## Proteome of Cupriavidus metallidurans CH34 in water with and without copper at 5 hours, 24 hours and 5 days (1 to 101 of 405)

Cupriavidus metallidurans CH34 is a soil bacterium and a model for metal resistance, carrying many plasmid-borne metal efflux and detoxification systems. Low levels of copper ions drive water-borne CH34 cells into a viable-but-nonculturable (VBNC) state, from which they recover culturability on their own after several days. Cells held in water with or without copper were sampled at 5 hours, 24 hours and 5 days, covering VBNC entry through resuscitation, and whole-cell proteins were quantified by label-free LC-MS/MS.

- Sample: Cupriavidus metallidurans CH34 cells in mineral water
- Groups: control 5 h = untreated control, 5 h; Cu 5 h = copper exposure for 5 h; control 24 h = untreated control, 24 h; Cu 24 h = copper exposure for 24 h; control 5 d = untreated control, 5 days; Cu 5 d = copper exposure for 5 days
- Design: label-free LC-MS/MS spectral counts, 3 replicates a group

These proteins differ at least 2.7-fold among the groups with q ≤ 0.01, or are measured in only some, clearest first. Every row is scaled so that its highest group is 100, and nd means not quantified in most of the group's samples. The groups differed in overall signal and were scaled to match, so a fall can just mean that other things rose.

Type IV pilus transmembrane protein PilJ (pilJ) [Q1LQL8]: control 5 h = 20, Cu 5 h = 64, control 24 h = <1, Cu 24 h = 100, control 5 d = 2, Cu 5 d = 49; Phosphate-binding protein PstS (pstS) [Q1LLB2]: control 5 h = 73, Cu 5 h = 88, control 24 h = 43, Cu 24 h = 100, control 5 d = 6, Cu 5 d = 52; Acetone carboxylase beta subunit (acxA) [Q1LFV4]: control 5 h = 100, Cu 5 h = 34, control 24 h = 66, Cu 24 h = 17, control 5 d = 1, Cu 5 d = 30; Acetone carboxylase gamma subunit (acxC) [Q1LFV2]: control 5 h = 100, Cu 5 h = 12, control 24 h = 54, Cu 24 h = 6, control 5 d = 2, Cu 5 d = 19; Phenylacetate--CoA ligase (paaK) [Q1LRX0]: control 5 h = 14, Cu 5 h = 4, control 24 h = 79, Cu 24 h = nd, control 5 d = 100, Cu 5 d = 23; DNA-binding transcriptional regulator NtrC (glnG) [Q1LLN8]: control 5 h = 6, Cu 5 h = 3, control 24 h = 98, Cu 24 h = 5, control 5 d = 100, Cu 5 d = 13; CopA multi-Cu(II) oxidase involved in Cu(II)/Cu(I) resistance (copA1) [Q58AD6]: control 5 h = 2, Cu 5 h = 2, control 24 h = 2, Cu 24 h = 3, control 5 d = 4, Cu 5 d = 100; Soluble lytic murein transglycosylase (Rmet_0176) [Q1LS14]: control 5 h = 61, Cu 5 h = 86, control 24 h = 51, Cu 24 h = 100, control 5 d = 4, Cu 5 d = 38; Sulfur oxidation protein (SoxZ) (soxZ) [Q1LHT2]: control 5 h = 100, Cu 5 h = 29, control 24 h = 83, Cu 24 h = 8, control 5 d = 59, Cu 5 d = 4; Acetone carboxylase alpha subunit (Or Hydantoinase B/oxoprolinase) (acxB) [Q1LFV3]: control 5 h = 100, Cu 5 h = 23, control 24 h = 56, Cu 24 h = 7, control 5 d = nd, Cu 5 d = 20.
Putative amino-acid-binding periplasmic abc transporter protein (Rmet_0690) [Q1LQK0]: control 5 h = 79, Cu 5 h = 22, control 24 h = 96, Cu 24 h = 11, control 5 d = 100, Cu 5 d = 35; Glutathione hydrolase proenzyme (ggt) [Q1LPS0]: control 5 h = 71, Cu 5 h = 90, control 24 h = 20, Cu 24 h = 100, control 5 d = 12, Cu 5 d = 56; Heavy metal cation tricomponent efflux membrane fusion protein NimB (CzcB-like) (nimB) [Q1LBD5]: control 5 h = 100, Cu 5 h = 91, control 24 h = 39, Cu 24 h = 70, control 5 d = 3, Cu 5 d = 21; Outer membrane protein, OmpW family (Rmet_5886) [Q1LAT1]: control 5 h = 8, Cu 5 h = 4, control 24 h = 32, Cu 24 h = 48, control 5 d = 73, Cu 5 d = 100; Cytochrome c, mono-and diheme variants (Rmet_5989) [Q1LAH8]: control 5 h = 64, Cu 5 h = 100, control 24 h = 15, Cu 24 h = 68, control 5 d = 5, Cu 5 d = 49; Amino acid ABC transporter permease (Rmet_4584) [Q1LEI0]: control 5 h = 86, Cu 5 h = 4, control 24 h = 100, Cu 24 h = nd, control 5 d = 29, Cu 5 d = 19; Isocitrase (aceA) [Q1LE27]: control 5 h = 100, Cu 5 h = 83, control 24 h = 30, Cu 24 h = 59, control 5 d = 12, Cu 5 d = 64; Outer membrane protein (Porin involved in diffusion of small hydrophilic molecules) (ompP2) [Q58AE7]: control 5 h = 3, Cu 5 h = 5, control 24 h = 5, Cu 24 h = 4, control 5 d = 5, Cu 5 d = 100; Formate dehydrogenase alpha subunit (Fe4S4 domain) (fdhA) [Q1LJP2]: control 5 h = 46, Cu 5 h = 9, control 24 h = 84, Cu 24 h = 11, control 5 d = 100, Cu 5 d = 69; Nitrogen regulatory protein PII-2 (glnK) [Q1LRV0]: control 5 h = 14, Cu 5 h = 17, control 24 h = 100, Cu 24 h = 7, control 5 d = 76, Cu 5 d = 11.
ABC-type transporter, periplasmic component: HAAT family (Rmet_0218) [Q1LRX2]: control 5 h = 49, Cu 5 h = 13, control 24 h = 84, Cu 24 h = 14, control 5 d = 100, Cu 5 d = 47; Uncharacterized protein (Rmet_2016) [Q1LLT1]: control 5 h = 70, Cu 5 h = 6, control 24 h = 100, Cu 24 h = nd, control 5 d = 87, Cu 5 d = 10; DUF937 domain-containing protein (Rmet_2984) [Q1LJ19]: control 5 h = 100, Cu 5 h = 98, control 24 h = 11, Cu 24 h = 68, control 5 d = 8, Cu 5 d = 95; Type IV pilus assembly protein PilB (pilB) [Q1LIP6]: control 5 h = 67, Cu 5 h = 72, control 24 h = 48, Cu 24 h = 100, control 5 d = 10, Cu 5 d = 92; Phospholipase C (plcN2) [Q1LEE0]: control 5 h = 41, Cu 5 h = 44, control 24 h = 39, Cu 24 h = 100, control 5 d = 4, Cu 5 d = 14; ABC-type transporter with twin-arginine translocation pathway signal, periplasmic component: HAAT family (Rmet_0952) [Q1LPT8]: control 5 h = nd, Cu 5 h = nd, control 24 h = 100, Cu 24 h = nd, control 5 d = 5, Cu 5 d = nd; Transcriptional regulatory protein with helix-turn-helix motif, Fis-type (Belongs to CMGI-2) (patR) [Q1LNT6]: control 5 h = 50, Cu 5 h = 27, control 24 h = 85, Cu 24 h = 5, control 5 d = 100, Cu 5 d = 39; Putative type-4 fimbrial biogenesis pilY1-related protein (Rmet_0192) [Q1LRZ8]: control 5 h = 60, Cu 5 h = 73, control 24 h = 51, Cu 24 h = 100, control 5 d = 13, Cu 5 d = 29; CopB outer membrane protein involved in Cu(II)/Cu(I) resistance (copB1) [Q58AD7]: control 5 h = 10, Cu 5 h = 9, control 24 h = 10, Cu 24 h = 4, control 5 d = 16, Cu 5 d = 100; TRAP dicarboxylate transporter, DctP subunit (Rmet_1150) [Q1LP90]: control 5 h = 100, Cu 5 h = 70, control 24 h = 79, Cu 24 h = 48, control 5 d = 11, Cu 5 d = 38.
Type IV pilus structural subunit PilA (pilA) [Q1LQJ3]: control 5 h = 58, Cu 5 h = 59, control 24 h = 32, Cu 24 h = 100, control 5 d = 12, Cu 5 d = 39; ABC-type transporter, periplasmic component (Rmet_3513) [Q1LHJ1]: control 5 h = 76, Cu 5 h = 32, control 24 h = 100, Cu 24 h = 11, control 5 d = 89, Cu 5 d = 18; Nitrite reductase (Cytochrome cd1) (Cytochrome oxidase) (Hydroxylamine reductase) (nirS) [Q1LII2]: control 5 h = nd, Cu 5 h = 3, control 24 h = nd, Cu 24 h = 8, control 5 d = 44, Cu 5 d = 100; Large ribosomal subunit protein bL12 (rplL) [Q1LI19]: control 5 h = 23, Cu 5 h = 35, control 24 h = 13, Cu 24 h = 8, control 5 d = 62, Cu 5 d = 100; Putative acid phosphatase protein (acpA) [Q1LDV5]: control 5 h = 100, Cu 5 h = 27, control 24 h = 81, Cu 24 h = nd, control 5 d = 4, Cu 5 d = nd; CopC Copper resistance protein, ''E set domains'' superfamily CopC Cu(II) binding protein (copC1) [Q1LA53]: control 5 h = 9, Cu 5 h = 15, control 24 h = 10, Cu 24 h = 4, control 5 d = 19, Cu 5 d = 100; Import inner membrane translocase, subunit Tim44 (Rmet_0372) [Q1LRG8]: control 5 h = 30, Cu 5 h = 68, control 24 h = 15, Cu 24 h = 100, control 5 d = 15, Cu 5 d = 63; Exoribonuclease II (RNB)-family protein (Rmet_3056) [Q1LIU8]: control 5 h = 72, Cu 5 h = 52, control 24 h = 89, Cu 24 h = 10, control 5 d = 100, Cu 5 d = 84; Periplasmic dipeptide transport protein (ABC-type dipeptide transport system, periplasmic component) (dppA) [Q1LIJ6]: control 5 h = 31, Cu 5 h = 18, control 24 h = 73, Cu 24 h = 22, control 5 d = 100, Cu 5 d = 29; Putative NADH dehydrogenase/NAD(P)H nitroreductase Rmet_1009 (rutE) [Q1LPN1]: control 5 h = 7, Cu 5 h = 32, control 24 h = 4, Cu 24 h = 70, control 5 d = 17, Cu 5 d = 100.
PPK2 domain-containing protein (Rmet_1707) [Q1LMN8]: control 5 h = 5, Cu 5 h = nd, control 24 h = 71, Cu 24 h = nd, control 5 d = 100, Cu 5 d = 19; Tetratricopeptide TPR_2 repeat protein (Rmet_0292) [Q1LRP8]: control 5 h = 44, Cu 5 h = 100, control 24 h = 4, Cu 24 h = 18, control 5 d = 3, Cu 5 d = 28; DUF934 domain-containing protein (Rmet_2815) [Q1LJI8]: control 5 h = 5, Cu 5 h = 14, control 24 h = nd, Cu 24 h = nd, control 5 d = 4, Cu 5 d = 100; 2':3'-cyclic-nucleotide 2'-phosphodiesterase (cpdB) [Q1LQW8]: control 5 h = 62, Cu 5 h = 70, control 24 h = 68, Cu 24 h = 100, control 5 d = 33, Cu 5 d = 17; Aldehyde dehydrogenase 2 (ACDH-II) (aldB) [Q1LCY9]: control 5 h = 100, Cu 5 h = 40, control 24 h = 27, Cu 24 h = 11, control 5 d = 43, Cu 5 d = 74; Putative ABC-type tungstate transport system, permease component (Rmet_0895) [Q1LPZ5]: control 5 h = 79, Cu 5 h = 100, control 24 h = 60, Cu 24 h = 81, control 5 d = 10, Cu 5 d = 41; Putative outer membrane biogenesis protein (YhjG-like) (Rmet_2640) [Q1LK09]: control 5 h = 78, Cu 5 h = 67, control 24 h = 92, Cu 24 h = 100, control 5 d = 7, Cu 5 d = nd; ATP-grasp domain-containing protein (Rmet_4362) [Q1LF49]: control 5 h = 86, Cu 5 h = 100, control 24 h = 7, Cu 24 h = 35, control 5 d = nd, Cu 5 d = nd; Metallophosphoesterase (Rmet_5304) [Q1LCG3]: control 5 h = 60, Cu 5 h = 80, control 24 h = 77, Cu 24 h = 100, control 5 d = 18, Cu 5 d = 15; Cation-transporting ATPase F (ctpF) [Q1LL86]: control 5 h = 9, Cu 5 h = nd, control 24 h = 100, Cu 24 h = 45, control 5 d = 63, Cu 5 d = 9.
Catechol 1,2-dioxygenase (catA) [Q1LMG6]: control 5 h = 100, Cu 5 h = 60, control 24 h = 30, Cu 24 h = 15, control 5 d = nd, Cu 5 d = 5; Putative carbon monoxide dehydrogenase, 2Fe-2S iron-sulfur small subunit (coxS) [Q1LRH5]: control 5 h = 65, Cu 5 h = 15, control 24 h = 100, Cu 24 h = 42, control 5 d = 72, Cu 5 d = 8; Phosphomethylpyrimidine synthase (thiC) [Q1LS28]: control 5 h = 69, Cu 5 h = 90, control 24 h = 8, Cu 24 h = 88, control 5 d = 12, Cu 5 d = 100; Sulfite reductase, beta subunit (Hemoprotein with two 4Fe-4S domains) (cysI) [Q1LJI7]: control 5 h = 3, Cu 5 h = 21, control 24 h = nd, Cu 24 h = 3, control 5 d = 7, Cu 5 d = 100; Enoyl-CoA hydratase/isomerase (Rmet_1222) [Q1LP18]: control 5 h = 100, Cu 5 h = 64, control 24 h = 62, Cu 24 h = 11, control 5 d = 24, Cu 5 d = 26; Intracellular poly(3-hydroxybutyrate) depolymerase (phaZ1) [Q1LPM3]: control 5 h = 95, Cu 5 h = 97, control 24 h = nd, Cu 24 h = 100, control 5 d = 10, Cu 5 d = 97; DUF1840 domain-containing protein (Rmet_0095) [Q1LS95]: control 5 h = 13, Cu 5 h = 8, control 24 h = 14, Cu 24 h = 7, control 5 d = 100, Cu 5 d = 68; 2-hydroxychromene-2-carboxylate isomerase (Rmet_0109) [Q1LS81]: control 5 h = 93, Cu 5 h = 91, control 24 h = 42, Cu 24 h = 80, control 5 d = 17, Cu 5 d = 100; M20_dimer domain-containing protein (Rmet_3665) [Q1LH39]: control 5 h = 65, Cu 5 h = 100, control 24 h = 39, Cu 24 h = 72, control 5 d = 10, Cu 5 d = 77; Putative GTP cyclohydrolase II (Rmet_4572) [Q1LEJ2]: control 5 h = 24, Cu 5 h = 16, control 24 h = 80, Cu 24 h = nd, control 5 d = 100, Cu 5 d = 7.
Choline dehydrogenase, a flavoprotein (betA2) [Q1LHI3]: control 5 h = 67, Cu 5 h = 42, control 24 h = 81, Cu 24 h = 15, control 5 d = 100, Cu 5 d = 55; ABC-type branched-chain amino acid transport system, periplasmic component (Rmet_3153) [Q1LIK1]: control 5 h = 52, Cu 5 h = 100, control 24 h = 13, Cu 24 h = 93, control 5 d = nd, Cu 5 d = 39; Heavy metal cation tricomponent efflux, membrane fusion protein HmyB (CzcB-like) (hmyB) [Q1LFT8]: control 5 h = nd, Cu 5 h = nd, control 24 h = 5, Cu 24 h = nd, control 5 d = 43, Cu 5 d = 100; Histidine kinase (pilL2) [Q1LQL7]: control 5 h = 40, Cu 5 h = 29, control 24 h = 16, Cu 24 h = 38, control 5 d = 4, Cu 5 d = 100; Uracil phosphoribosyltransferase (upp) [Q1LEJ4]: control 5 h = 21, Cu 5 h = 16, control 24 h = 37, Cu 24 h = 8, control 5 d = 100, Cu 5 d = 29; Histone-like DNA-binding protein (Rmet_5558) [Q1LBQ9]: control 5 h = nd, Cu 5 h = 9, control 24 h = 6, Cu 24 h = nd, control 5 d = 67, Cu 5 d = 100; Pyruvate-flavodoxin oxidoreductase (porG) [Q1LHV8]: control 5 h = 73, Cu 5 h = 37, control 24 h = 100, Cu 24 h = 19, control 5 d = 22, Cu 5 d = 5; Transcriptional regulator, TetR/AcrR-family (Rmet_0901) [Q1LPY9]: control 5 h = 43, Cu 5 h = 82, control 24 h = 44, Cu 24 h = 8, control 5 d = 83, Cu 5 d = 100; Response regulator receiver domain protein (cheY) [Q1LH10]: control 5 h = 30, Cu 5 h = 91, control 24 h = 31, Cu 24 h = 100, control 5 d = 8, Cu 5 d = 63; Leucine/isoleucine/valine transporter subunit, periplasmic-binding component of ABC superfamily (livK1) [Q1LKG9]: control 5 h = 94, Cu 5 h = 78, control 24 h = 100, Cu 24 h = 63, control 5 d = 69, Cu 5 d = 32.
Dihydrolipoamide acetyltransferase component of pyruvate dehydrogenase complex (Rmet_4132) [Q1LFS7]: control 5 h = 47, Cu 5 h = 70, control 24 h = 84, Cu 24 h = 57, control 5 d = 100, Cu 5 d = 16; AMP-dependent synthetase and ligase putative o-succinylbenzoate-CoA ligase (Rmet_5768) [Q1LB49]: control 5 h = 30, Cu 5 h = 35, control 24 h = 84, Cu 24 h = 6, control 5 d = 100, Cu 5 d = 89; PNPLA domain-containing protein (Rmet_5919) [Q1LAP8]: control 5 h = 23, Cu 5 h = 23, control 24 h = 44, Cu 24 h = 11, control 5 d = 100, Cu 5 d = 14; Long-chain-fatty-acid--CoA ligase (Long-chain acyl-CoA synthetase) (Rmet_0214) [Q1LRX6]: control 5 h = 10, Cu 5 h = nd, control 24 h = 100, Cu 24 h = nd, control 5 d = 88, Cu 5 d = 17; Extracellular ligand-binding receptor (Rmet_1226) [Q1LP14]: control 5 h = 100, Cu 5 h = 70, control 24 h = 21, Cu 24 h = 49, control 5 d = nd, Cu 5 d = 9; Large ribosomal subunit protein bL31B (rpmE2) [Q1LLG0]: control 5 h = 61, Cu 5 h = 100, control 24 h = 41, Cu 24 h = 12, control 5 d = 59, Cu 5 d = 67; Universal stress protein UspA family UspA14 (uspA14) [Q1LEP1]: control 5 h = 11, Cu 5 h = 18, control 24 h = 100, Cu 24 h = 82, control 5 d = 51, Cu 5 d = 52; Biotin synthase (bioB) [Q1LS73]: control 5 h = 17, Cu 5 h = 18, control 24 h = 6, Cu 24 h = 27, control 5 d = 42, Cu 5 d = 100; LPS-assembly lipoprotein LptE (rlpB) [Q1LJ31]: control 5 h = 7, Cu 5 h = 15, control 24 h = 23, Cu 24 h = 63, control 5 d = 97, Cu 5 d = 100; Pyruvate dehydrogenase E1 component subunit alpha (pdhA) [Q1LFS5]: control 5 h = 60, Cu 5 h = 51, control 24 h = 92, Cu 24 h = nd, control 5 d = 100, Cu 5 d = 4.
Phosphatidylserine decarboxylase proenzyme (psd) [Q1LFU3]: control 5 h = 41, Cu 5 h = 28, control 24 h = 94, Cu 24 h = 10, control 5 d = 100, Cu 5 d = 31; Peptidyl-prolyl cis-trans isomerase (ppiD) [Q1LM65]: control 5 h = 70, Cu 5 h = 91, control 24 h = 60, Cu 24 h = 100, control 5 d = 22, Cu 5 d = 47; Acyl-CoA synthetase (AMP-forming)/AMP-acid ligase II (Rmet_0610) [Q1LQT0]: control 5 h = 16, Cu 5 h = 9, control 24 h = 100, Cu 24 h = 13, control 5 d = 71, Cu 5 d = 47; Glutamate dehydrogenase (gdhA) [Q1LRE2]: control 5 h = 91, Cu 5 h = 100, control 24 h = 49, Cu 24 h = 97, control 5 d = 27, Cu 5 d = 64; Serine protease (Rmet_0847) [Q1LQ43]: control 5 h = 18, Cu 5 h = 38, control 24 h = 7, Cu 24 h = 48, control 5 d = 10, Cu 5 d = 100; Putative membrane protease subunit, stomatin/prohibitin-like transmembrane protein (Rmet_0804) [Q1LQ86]: control 5 h = nd, Cu 5 h = nd, control 24 h = 13, Cu 24 h = 9, control 5 d = 100, Cu 5 d = nd; Urease subunit alpha (ureC) [Q1LPS9]: control 5 h = 11, Cu 5 h = 6, control 24 h = 32, Cu 24 h = 9, control 5 d = 100, Cu 5 d = 20; ATP-sulfurylase small subunit (cysD) [Q1LJJ0]: control 5 h = 15, Cu 5 h = 49, control 24 h = 5, Cu 24 h = 10, control 5 d = 17, Cu 5 d = 100; AAA domain-containing protein (Rmet_2668) [Q1LJY5]: control 5 h = 70, Cu 5 h = 92, control 24 h = 86, Cu 24 h = 86, control 5 d = 11, Cu 5 d = 100; Benzoyl-CoA oxygenase component B (boxB) [Q1LP19]: control 5 h = 100, Cu 5 h = 27, control 24 h = 71, Cu 24 h = 28, control 5 d = 29, Cu 5 d = 12.
Putative carbon-monoxide dehydrogenase (Acceptor) (coxM) [Q1LRH7]: control 5 h = 67, Cu 5 h = 53, control 24 h = 100, Cu 24 h = 68, control 5 d = 87, Cu 5 d = 12; Glutathione S-transferase (gst1) [Q1LJV3]: control 5 h = 9, Cu 5 h = 9, control 24 h = 100, Cu 24 h = nd, control 5 d = 40, Cu 5 d = nd; Periplasmic tricarboxylate binding receptor (TctC) (tctC) [Q1LHF5]: control 5 h = 100, Cu 5 h = 44, control 24 h = 73, Cu 24 h = 20, control 5 d = 47, Cu 5 d = 41; Ysc84 domain-containing protein (Rmet_5219) [Q1LCP8]: control 5 h = 72, Cu 5 h = 11, control 24 h = 94, Cu 24 h = nd, control 5 d = 100, Cu 5 d = nd; TRAP-type transporter, periplasmic component / DctP analogue (Rmet_1874) [Q1LM73]: control 5 h = 17, Cu 5 h = 6, control 24 h = 46, Cu 24 h = 15, control 5 d = 100, Cu 5 d = 20; Putative ABC transporter, periplasmic binding component involved in Fe3+ transport (Rmet_4840) [Q1LDS4]: control 5 h = 79, Cu 5 h = 69, control 24 h = 54, Cu 24 h = 100, control 5 d = 10, Cu 5 d = 33; BLUF domain-containing protein (Rmet_3989) [Q1LG69]: control 5 h = 8, Cu 5 h = 12, control 24 h = 30, Cu 24 h = 8, control 5 d = 100, Cu 5 d = 47; Phosphonates import ATP-binding protein PhnC 2 (phnC2) [Q1LJ08]: control 5 h = 87, Cu 5 h = 100, control 24 h = 17, Cu 24 h = 15, control 5 d = 17, Cu 5 d = 99; N-Formylglutamate amidohydrolase (hutG) [Q1LPQ9]: control 5 h = 13, Cu 5 h = 10, control 24 h = 15, Cu 24 h = nd, control 5 d = 100, Cu 5 d = 59; DUF3761 domain-containing protein (Rmet_5664) [Q1LBF3]: control 5 h = 100, Cu 5 h = 66, control 24 h = 44, Cu 24 h = 16, control 5 d = 78, Cu 5 d = 15.
BON domain-containing protein (Rmet_4872) [Q1LDP2]: control 5 h = 32, Cu 5 h = 33, control 24 h = 99, Cu 24 h = 100, control 5 d = 51, Cu 5 d = 10.

The copper detoxification proteins CopA1 and CopB1, along with the porin OmpP2, reach their highest levels in copper-exposed cells at 5 days and stay low at every other point, which fits late induction of periplasmic copper resistance during resuscitation. The type IV pilus protein PilJ is higher with copper than in the matched control at all three times, while the acetone carboxylase subunits AcxA, AcxB and AcxC are highest in the 5-hour control. The control cells also age in water, so differences between time points mix exposure time with starvation effects.